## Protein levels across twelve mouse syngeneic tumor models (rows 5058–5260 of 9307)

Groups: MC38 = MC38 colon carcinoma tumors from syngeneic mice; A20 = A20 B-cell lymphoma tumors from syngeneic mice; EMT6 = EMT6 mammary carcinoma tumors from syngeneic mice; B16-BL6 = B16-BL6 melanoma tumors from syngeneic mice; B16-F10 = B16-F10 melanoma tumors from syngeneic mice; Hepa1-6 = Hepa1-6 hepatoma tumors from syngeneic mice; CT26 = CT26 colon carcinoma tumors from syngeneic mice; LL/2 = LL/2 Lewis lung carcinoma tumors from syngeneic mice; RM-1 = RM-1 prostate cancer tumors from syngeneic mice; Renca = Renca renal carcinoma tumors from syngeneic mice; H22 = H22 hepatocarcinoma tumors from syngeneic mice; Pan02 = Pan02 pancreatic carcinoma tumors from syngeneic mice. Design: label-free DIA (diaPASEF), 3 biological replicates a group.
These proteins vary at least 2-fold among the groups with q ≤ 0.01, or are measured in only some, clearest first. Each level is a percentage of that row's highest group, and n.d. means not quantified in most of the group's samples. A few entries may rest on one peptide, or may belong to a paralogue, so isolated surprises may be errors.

Gene,Protein name,MC38,A20,EMT6,B16-BL6,B16-F10,Hepa1-6,CT26,LL/2,RM-1,Renca,H22,Pan02
Q9CYI0,Protein Njmu-R1,49,39,66,65,65,100,71,39,59,84,38,83
Vps50,Syndetin,36,71,66,64,56,68,74,54,47,100,50,78
Dhx15,ATP-dependent RNA helicase DHX15,54,100,60,57,76,50,67,64,62,39,54,48
Synj1,Synaptojanin-1,81,45,59,54,38,75,53,65,41,100,96,84
Sar1b,Small COPII coat GTPase SAR1B,34,88,73,100,81,51,43,49,47,58,72,58
Ptpn21,Tyrosine-protein phosphatase non-receptor type 21,98,27,89,77,59,69,74,43,67,100,66,95
Lmbrd1,Lysosomal cobalamin transport escort protein LMBD1,41,63,36,57,100,26,33,49,23,65,54,37
Sema6d,Semaphorin-6D,13,n.d.,20,100,35,19,21,15,71,14,13,40
Mrpl22,Large ribosomal subunit protein uL22m,85,92,34,85,100,55,65,81,72,62,45,43
Cwc22,Pre-mRNA-splicing factor CWC22 homolog,60,100,41,46,60,44,49,62,75,54,32,39
Mrpl53,Large ribosomal subunit protein mL53,81,82,30,85,100,56,52,69,62,51,43,42
Proser1,Proline and serine-rich protein 1,46,100,34,71,75,51,14,44,91,43,38,50
Ncor2,Nuclear receptor corepressor 2,59,32,81,37,32,100,60,62,93,44,45,83
Nup188,Nucleoporin NUP188,53,100,32,38,54,41,39,54,46,37,36,38
Fem1b,Protein fem-1 homolog B,51,36,35,85,100,75,36,46,39,47,44,39
Mlec,Malectin,40,63,76,100,86,53,76,40,56,58,32,73
Znf143,Zinc finger protein 143,44,100,30,35,40,53,46,49,57,31,53,27
Vwa1,von Willebrand factor A domain-containing protein 1,58,72,99,78,100,96,39,51,41,28,37,85
Depdc7,DEP domain-containing protein 7,28,41,33,35,31,31,18,28,36,51,100,29
Alg9,"Alpha-1,2-mannosyltransferase ALG9",39,25,43,64,100,40,57,43,32,31,46,54
Tead1,Transcriptional enhancer factor TEF-1,56,n.d.,57,32,48,78,59,83,100,31,70,73
Ssrp1,FACT complex subunit SSRP1,44,100,45,37,33,55,48,40,39,39,47,41
Nudt22,Uridine diphosphate glucose pyrophosphatase NUDT22,19,19,21,18,n.d.,54,11,21,10,25,31,100
Traf3,TNF receptor-associated factor 3,53,100,52,70,66,63,37,38,27,51,39,54
Mid1,E3 ubiquitin-protein ligase Midline-1,15,18,100,13,41,38,24,15,11,19,22,49
Tipin,TIMELESS-interacting protein,60,100,30,64,52,25,44,46,46,51,80,24
Ovca2,Esterase OVCA2,50,100,44,36,32,81,37,35,62,80,47,39
Mrpl16,Large ribosomal subunit protein uL16m,100,90,25,57,81,72,37,85,70,50,44,44
Mrm3,"rRNA methyltransferase 3, mitochondrial",70,100,32,45,47,46,63,71,61,48,41,27
Zdhhc3,Palmitoyltransferase ZDHHC3,44,67,39,69,100,41,61,70,41,83,26,44
Fxr2,RNA-binding protein FXR2,65,40,48,67,77,63,56,50,100,40,79,51
Smug1,Single-strand selective monofunctional uracil DNA glycosylase,74,41,31,56,69,100,83,34,59,40,42,80
Uqcrc1,"Cytochrome b-c1 complex subunit 1, mitochondrial",33,38,33,65,100,28,59,34,32,38,47,33
Uqcc1,Ubiquinol-cytochrome c reductase complex assembly factor 1,59,47,33,51,60,39,49,44,60,100,50,26
Ric8b,Chaperone Ric-8B,100,24,85,52,38,88,21,19,39,31,49,63
Nsmaf,Protein FAN,53,100,29,41,39,53,46,51,49,29,35,72
Calhm6,Calcium homeostasis modulator protein 6,65,100,20,n.d.,13,19,32,59,15,21,30,56
Unc119b,Protein unc-119 homolog B,56,62,68,46,36,100,61,44,57,81,74,57
Ogdh,2-oxoglutarate dehydrogenase complex component E1,36,45,34,91,100,36,36,40,44,63,66,45
Rpa1,Replication protein A 70 kDa DNA-binding subunit,56,100,35,48,45,43,59,73,50,53,71,33
Gpn1,GPN-loop GTPase 1,46,100,33,49,37,34,41,41,35,28,65,29
Lilrb4a,Leukocyte immunoglobulin-like receptor subfamily B member 4A,65,31,100,37,28,41,66,67,33,67,94,57
Myg1,MYG1 exonuclease,34,65,55,74,41,32,100,55,74,90,75,95
Arl6ip1,ADP-ribosylation factor-like protein 6-interacting protein 1,24,56,62,100,93,35,26,35,53,85,41,54
Eif2ak4,eIF-2-alpha kinase GCN2,62,69,69,63,63,91,37,71,100,49,59,56
Tgfbrap1,Transforming growth factor-beta receptor-associated protein 1,64,36,53,48,52,53,66,64,32,100,46,79
Mrto4,mRNA turnover protein 4 homolog,74,100,47,55,62,42,59,78,70,34,44,30
Myo1e,Unconventional myosin-Ie,93,67,100,42,30,60,53,59,56,61,50,63
Pias1,E3 SUMO-protein ligase PIAS1,39,100,30,40,48,64,34,48,50,26,45,47
Smim14,Small integral membrane protein 14,86,53,43,79,91,32,100,83,78,80,24,74
Stap1,Signal-transducing adaptor protein 1,8,100,9,n.d.,n.d.,5,6,6,5,6,12,11
Tatdn1,Deoxyribonuclease TATDN1,43,30,52,38,35,100,53,33,52,46,46,64
Ext2,Exostosin-2,55,32,80,68,100,51,48,39,59,74,30,80
Map4k3,Mitogen-activated protein kinase kinase kinase kinase 3,53,20,62,51,48,100,33,56,95,50,43,42
Crnkl1,Crooked neck-like protein 1,46,100,36,44,71,39,50,62,74,39,52,36
Mterf1b/Mterf1a,"Transcription termination factor 1b, mitochondrial",100,63,20,27,28,23,39,42,16,33,22,16
Pdrg1,p53 and DNA damage-regulated protein 1,14,40,24,35,26,41,29,17,27,100,33,29
Mapre1,Microtubule-associated protein RP/EB family member 1,48,49,59,38,35,94,48,52,73,61,100,59
Tmem18,Transmembrane protein 18,75,89,57,51,87,27,59,100,47,82,39,57
Ndufs5,NADH dehydrogenase [ubiquinone] iron-sulfur protein 5,40,53,34,47,100,22,47,40,41,63,25,37
Taok1,Serine/threonine-protein kinase TAO1,84,39,82,85,78,100,82,75,98,67,70,90
Hnrnpdl,Heterogeneous nuclear ribonucleoprotein D-like,94,100,52,33,63,39,45,80,77,46,44,56
Qdpr,Dihydropteridine reductase,52,51,34,53,35,60,78,87,60,59,100,60
Nmd3,60S ribosomal export protein NMD3,58,98,60,48,45,82,58,66,100,65,89,38
Dhdds,Dehydrodolichyl diphosphate synthase complex subunit Dhdds,36,27,42,63,100,31,30,36,31,34,26,30
Tmem222,Transmembrane protein 222,34,41,39,100,95,22,56,61,43,65,43,44
Txndc12,Thioredoxin domain-containing protein 12,59,36,93,79,78,100,53,54,66,51,55,61
Nup43,Nucleoporin Nup43,65,100,36,46,65,47,46,54,51,34,46,34
Psmg3,Proteasome assembly chaperone 3,31,68,54,36,23,85,40,38,29,54,100,37
Timm8b,Mitochondrial import inner membrane translocase subunit Tim8 B,48,76,28,79,100,38,43,43,53,59,40,33
Tubb1,Tubulin beta-1 chain,30,18,54,25,100,26,42,31,24,27,22,18
Abhd14a,Protein ABHD14A,19,19,21,100,81,18,21,36,15,39,45,33
Mis12,Protein MIS12 homolog,58,100,48,44,48,33,77,83,50,53,65,26
Sav1,Protein salvador homolog 1,45,48,39,38,48,32,58,100,74,35,33,52
Zmym2,Zinc finger MYM-type protein 2,58,72,70,48,70,84,60,59,100,32,74,68
Q3U595,Synaptic plasticity regulator PANTS,6,100,13,n.d.,n.d.,33,44,n.d.,16,19,n.d.,n.d.
Unc5b,Netrin receptor UNC5B,26,n.d.,36,21,23,64,53,46,100,49,25,53
Hdac7,Histone deacetylase 7,27,74,100,33,29,87,48,62,99,81,85,91
Dnajc14,DnaJ homolog subfamily C member 14,30,30,83,100,77,73,95,96,76,44,34,75
Rufy2,RUN and FYVE domain-containing protein 2,73,44,40,100,73,60,56,52,43,78,31,56
Ubac2,Ubiquitin-associated domain-containing protein 2,76,100,71,66,98,32,89,85,80,41,54,72
Nxf1,Nuclear RNA export factor 1,65,100,44,59,84,56,47,77,81,35,63,47
Eif6,Eukaryotic translation initiation factor 6,66,94,74,36,48,98,68,62,81,52,100,43
Mrps24,Small ribosomal subunit protein uS3m,72,79,30,73,100,70,67,73,63,81,52,39
Wapl,Wings apart-like protein homolog,40,100,44,47,40,55,46,39,65,66,42,46
Eif2ak2,"Interferon-induced, double-stranded RNA-activated protein kinase",81,30,87,42,37,56,59,53,100,86,44,58
Ube4a,Ubiquitin conjugation factor E4 A,48,61,52,75,100,41,55,41,54,73,53,64
B4galt3,"Beta-1,4-galactosyltransferase 3",34,30,44,53,100,57,25,47,32,41,78,35
Ccdc88a,Girdin,50,65,92,68,49,42,83,73,71,46,62,100
Rap1gap,Rap1 GTPase-activating protein 1,19,n.d.,25,100,15,36,22,23,8,13,11,20
Emc6,ER membrane protein complex subunit 6,74,66,34,64,100,27,57,49,34,41,44,43
Elavl1,ELAV-like protein 1,69,86,53,77,100,44,52,59,87,40,34,50
Ndufb5,"NADH dehydrogenase [ubiquinone] 1 beta subcomplex subunit 5, mitochondrial",46,49,33,82,100,30,53,43,37,70,37,43
Bag2,BAG family molecular chaperone regulator 2,78,71,63,70,100,38,67,58,59,91,31,54
Rnaseh2b,Ribonuclease H2 subunit B,68,100,27,54,38,48,54,72,50,57,77,56
Gpr84,G-protein coupled receptor 84,23,16,100,17,16,25,35,36,15,36,43,53
Synj2,Synaptojanin-2,44,32,77,39,34,47,73,85,100,70,56,82
Znf787,Zinc finger protein 787,45,73,29,43,37,85,48,53,100,41,40,25
Acbd5,Acyl-CoA-binding domain-containing protein 5,68,31,42,37,45,44,85,49,58,100,45,43
Mcl1,Induced myeloid leukemia cell differentiation protein Mcl-1 homolog,86,100,57,37,46,38,82,70,90,52,42,44
Arfgef2,Brefeldin A-inhibited guanine nucleotide-exchange protein 2,48,61,42,76,59,62,39,55,41,100,91,49
Cntnap1,Contactin-associated protein 1,n.d.,100,14,n.d.,n.d.,11,n.d.,37,20,59,n.d.,17
Camk2g,Calcium/calmodulin-dependent protein kinase type II subunit gamma,64,44,70,81,75,36,41,40,80,100,42,80
Robo1,Roundabout homolog 1,29,13,43,98,39,100,25,13,16,24,38,41
Slc37a3,Sugar phosphate exchanger 3,13,13,25,95,100,n.d.,n.d.,22,22,n.d.,38,22
RtcA,RNA 3'-terminal phosphate cyclase,47,82,87,38,55,68,81,100,67,77,59,62
Gng11,Guanine nucleotide-binding protein G(I)/G(S)/G(O) subunit gamma-11,26,23,100,85,83,29,29,61,30,27,18,39
Tmem234,Transmembrane protein 234,44,30,43,100,81,n.d.,30,35,27,29,4,41
Ssna1,Microtubule nucleation factor SSNA1,43,43,36,24,25,37,51,30,28,43,100,45
Tbl2,Transducin beta-like protein 2,63,60,61,47,47,29,98,36,41,100,39,63
Mettl3,N(6)-adenosine-methyltransferase catalytic subunit METTL3,57,100,45,41,33,67,76,65,79,44,71,64
Tgfbr1,TGF-beta receptor type-1,53,31,27,43,62,33,36,35,41,27,31,100
Hacd4,Very-long-chain (3R)-3-hydroxyacyl-CoA dehydratase 4,55,n.d.,29,39,46,30,9,82,15,13,11,100
Polr3d,DNA-directed RNA polymerase III subunit RPC4,74,83,51,65,63,100,59,54,86,27,63,54
Prkar2a,cAMP-dependent protein kinase type II-alpha regulatory subunit,53,46,48,31,34,67,54,100,58,75,54,57
Prmt1,Protein arginine N-methyltransferase 1,85,75,67,51,44,87,69,57,100,35,94,62
Gstp2,Glutathione S-transferase P 2,20,32,42,81,52,59,56,43,51,100,29,46
Crebzf,CREB/ATF bZIP transcription factor,29,100,51,41,44,29,56,67,38,67,29,35
Il17re,Interleukin-17 receptor E,n.d.,n.d.,74,n.d.,100,29,86,23,72,n.d.,50,14
Sec61g,Protein transport protein Sec61 subunit gamma,29,40,41,57,100,17,32,17,28,31,32,33
Rrs1,Ribosome biogenesis regulatory protein homolog,50,86,36,81,100,31,35,50,87,37,29,24
Bbs4,BBSome complex member BBS4,27,16,19,51,100,10,24,70,30,14,18,78
Mrpl42,Large ribosomal subunit protein mL42,70,79,31,84,100,37,53,63,56,67,43,36
Eya1,Protein phosphatase EYA1,6,n.d.,n.d.,100,48,n.d.,n.d.,18,9,n.d.,n.d.,n.d.
Prkab1,5'-AMP-activated protein kinase subunit beta-1,56,37,56,57,55,75,71,37,65,100,49,62
Srsf4,Serine/arginine-rich splicing factor 4,73,100,59,52,61,46,68,68,83,33,40,69
Sacm1l,Phosphatidylinositol-3-phosphatase SAC1,96,65,64,77,94,34,89,100,47,51,42,55
Donson,Protein downstream neighbor of Son,60,81,37,40,27,12,48,46,36,52,100,16
Coq2,"4-hydroxybenzoate polyprenyltransferase, mitochondrial",24,62,36,100,96,34,79,65,51,64,55,32
Cacna2d1,Voltage-dependent calcium channel subunit alpha-2/delta-1,67,18,24,19,21,34,66,60,100,19,39,92
Ncaph,Condensin complex subunit 2,53,100,48,78,61,43,89,64,71,58,76,36
Pym1,Partner of Y14 and mago,35,53,40,35,23,60,26,56,100,72,74,22
Mrpl14,Large ribosomal subunit protein uL14m,71,98,33,70,100,38,64,82,73,70,46,37
Nop16,Nucleolar protein 16,56,100,50,50,64,64,68,71,84,34,98,32
Recql,ATP-dependent DNA helicase Q1,61,100,38,52,49,69,39,47,29,46,44,32
St6galnac2,"Alpha-N-acetylgalactosaminide alpha-2,6-sialyltransferase 2",n.d.,n.d.,11,n.d.,n.d.,n.d.,n.d.,n.d.,n.d.,100,n.d.,n.d.
Obi1,ORC ubiquitin ligase 1,29,100,24,25,31,32,56,24,32,48,48,39
Syce2,Synaptonemal complex central element protein 2,55,66,100,n.d.,n.d.,84,n.d.,n.d.,35,17,69,5
Elavl2,ELAV-like protein 2,100,70,41,79,84,45,53,53,45,40,30,49
Iftap,Intraflagellar transport-associated protein,48,51,47,100,80,17,31,32,55,78,31,42
Amdhd1,Probable imidazolonepropionase,9,n.d.,n.d.,96,62,100,n.d.,33,n.d.,62,10,n.d.
Champ1,Chromosome alignment-maintaining phosphoprotein 1,38,59,32,48,58,33,46,47,100,39,30,31
Amfr,E3 ubiquitin-protein ligase AMFR,78,52,78,56,100,52,61,56,72,89,30,67
Senp1,Sentrin-specific protease 1,36,100,42,49,63,65,43,49,50,34,46,34
Cdc42ep5,Cdc42 effector protein 5,36,21,87,24,36,64,n.d.,88,69,n.d.,69,100
Spcs3,Signal peptidase complex subunit 3,48,65,54,76,100,32,57,45,59,54,32,41
Cpt1a,"Carnitine O-palmitoyltransferase 1, liver isoform",42,28,100,69,53,44,47,64,62,67,40,89
Spag7,Sperm-associated antigen 7,82,100,32,44,33,78,55,56,61,28,94,44
Mmtag2,Multiple myeloma tumor-associated protein 2 homolog,24,40,41,38,50,37,50,22,100,20,57,25
Tm9sf2,Transmembrane 9 superfamily member 2,40,49,45,64,100,24,50,39,37,62,57,42
Tmbim1,Protein lifeguard 3,85,15,73,62,69,75,100,48,40,56,53,58
Ahsa2,Activator of 90 kDa heat shock protein ATPase homolog 2,45,30,45,87,62,47,29,52,61,48,100,41
Nup133,Nuclear pore complex protein Nup133,53,100,34,40,64,42,41,54,52,33,40,35
Glmn,Glomulin,67,76,68,58,38,30,100,54,56,63,62,60
Pogz,Pogo transposable element with ZNF domain,33,72,42,47,59,50,48,54,100,44,36,39
Mbnl1,Muscleblind-like protein 1,38,81,61,58,49,78,100,66,96,76,39,77
Surf4,Surfeit locus protein 4,47,32,76,53,100,24,44,40,49,46,31,51
Frg1,Protein FRG1,56,100,53,34,36,61,66,52,64,53,70,43
Ptx3,Pentraxin-related protein PTX3,n.d.,16,100,12,11,7,6,n.d.,8,7,17,16
Fam50a,Protein FAM50A,100,60,41,53,37,54,47,43,39,68,71,33
Mapre3,Microtubule-associated protein RP/EB family member 3,26,64,61,100,21,50,36,30,30,41,38,54
Smarcal1,SWI/SNF-related matrix-associated actin-dependent regulator of chromatin subfamily A-like protein 1,48,100,27,55,51,56,45,56,36,46,43,44
Ighmbp2,DNA-binding protein SMUBP-2,35,100,52,40,30,69,31,45,50,28,56,33
Pphln1,Periphilin-1,43,94,40,59,100,37,30,51,87,46,40,36
Pcca,"Propionyl-CoA carboxylase alpha chain, mitochondrial",56,100,58,64,99,34,98,76,42,98,85,68
Pofut1,GDP-fucose protein O-fucosyltransferase 1,57,29,63,47,60,45,74,43,73,100,39,44
Slc15a4,Solute carrier family 15 member 4,41,74,39,97,100,46,58,31,30,66,63,44
Frmd3,FERM domain-containing protein 3,n.d.,7,n.d.,100,77,n.d.,n.d.,n.d.,n.d.,n.d.,n.d.,n.d.
Sbspon,Somatomedin-B and thrombospondin type-1 domain-containing protein,4,14,26,n.d.,23,n.d.,21,28,n.d.,24,15,100
Mad2l1,Mitotic spindle assembly checkpoint protein MAD2A,64,79,56,96,52,60,79,100,43,34,84,41
Pcyt2,Ethanolamine-phosphate cytidylyltransferase,35,93,43,46,55,53,44,55,59,92,100,45
Mtrfr,Mitochondrial translation release factor in rescue,28,35,32,50,65,32,56,21,40,100,41,40
Xylt1,Xylosyltransferase 1,29,n.d.,32,100,35,20,21,16,27,n.d.,25,23
Cep68,Centrosomal protein of 68 kDa,40,83,26,60,100,23,24,64,68,27,34,38
Q9CRW3,UPF0538 protein C2orf76 homolog,14,100,n.d.,n.d.,19,13,18,29,5,6,11,11
Pmm2,Phosphomannomutase 2,57,36,56,49,35,71,54,63,46,100,57,63
Rbm10,RNA-binding protein 10,50,82,33,83,100,49,53,59,88,46,49,52
Cep104,Centrosomal protein of 104 kDa,62,100,36,47,59,45,48,55,52,31,35,46
Psmb7,Proteasome subunit beta type-7,36,36,30,38,32,56,37,41,47,53,100,48
Marchf11,E3 ubiquitin-protein ligase MARCHF11,69,43,7,100,53,80,60,37,65,n.d.,81,53
Abhd16a,Phosphatidylserine lipase ABHD16A,73,76,95,56,100,37,97,97,72,91,31,83
Cdk4,Cyclin-dependent kinase 4,65,37,72,100,62,76,96,54,70,75,35,67
Dnaaf10,Dynein axonemal assembly factor 10,37,75,48,58,57,75,64,57,75,77,100,48
Tp53rkb,EKC/KEOPS complex subunit Tp53rkb,55,99,54,48,36,100,75,67,86,100,61,92
Ddx20,Probable ATP-dependent RNA helicase DDX20,43,64,47,75,64,70,45,71,82,41,100,34
Pomp,Proteasome maturation protein,26,24,28,21,46,34,46,22,30,19,100,76
Hars2,"Histidine--tRNA ligase, mitochondrial",84,74,55,34,40,67,100,65,58,76,62,50
Timm17b,Mitochondrial import inner membrane translocase subunit Tim17-B,47,100,29,87,94,37,76,51,60,56,33,39
Cycs,"Cytochrome c, somatic",43,42,50,68,17,72,75,75,54,40,100,37
Mrpl45,Large ribosomal subunit protein mL45,69,75,32,77,100,48,56,64,64,55,44,38
Bcs1l,Mitochondrial chaperone BCS1,75,38,31,64,69,47,82,34,29,100,56,41
Plekha6,Pleckstrin homology domain-containing family A member 6,8,n.d.,5,8,9,100,37,n.d.,8,28,n.d.,9
Slc35b3,Adenosine 3'-phospho 5'-phosphosulfate transporter 2,42,38,46,76,100,37,47,47,70,63,25,39
Cnot3,CCR4-NOT transcription complex subunit 3,47,83,53,40,37,100,56,43,58,57,72,49
Mettl14,N(6)-adenosine-methyltransferase non-catalytic subunit METTL14,68,100,53,43,35,84,95,72,91,60,88,69
Ide,Insulin-degrading enzyme,100,43,73,90,50,66,60,65,34,84,68,76
Dph1,2-(3-amino-3-carboxypropyl)histidine synthase subunit 1,100,49,58,39,30,99,66,59,64,50,94,49
Ttc39a,Tetratricopeptide repeat protein 39A,8,n.d.,71,n.d.,n.d.,78,34,99,46,100,n.d.,9
Rbx1,E3 ubiquitin-protein ligase RBX1,31,38,50,100,72,71,58,27,78,86,94,40
Ube3a,Ubiquitin-protein ligase E3A,74,100,66,68,50,92,86,49,76,38,44,61
Adam23,Disintegrin and metalloproteinase domain-containing protein 23,n.d.,3,14,100,34,9,n.d.,n.d.,n.d.,39,25,29
Shoc2,Leucine-rich repeat protein SHOC-2,31,36,67,38,31,100,51,43,52,39,68,63
Ctdp1,RNA polymerase II subunit A C-terminal domain phosphatase,51,80,94,36,34,62,72,82,100,41,67,75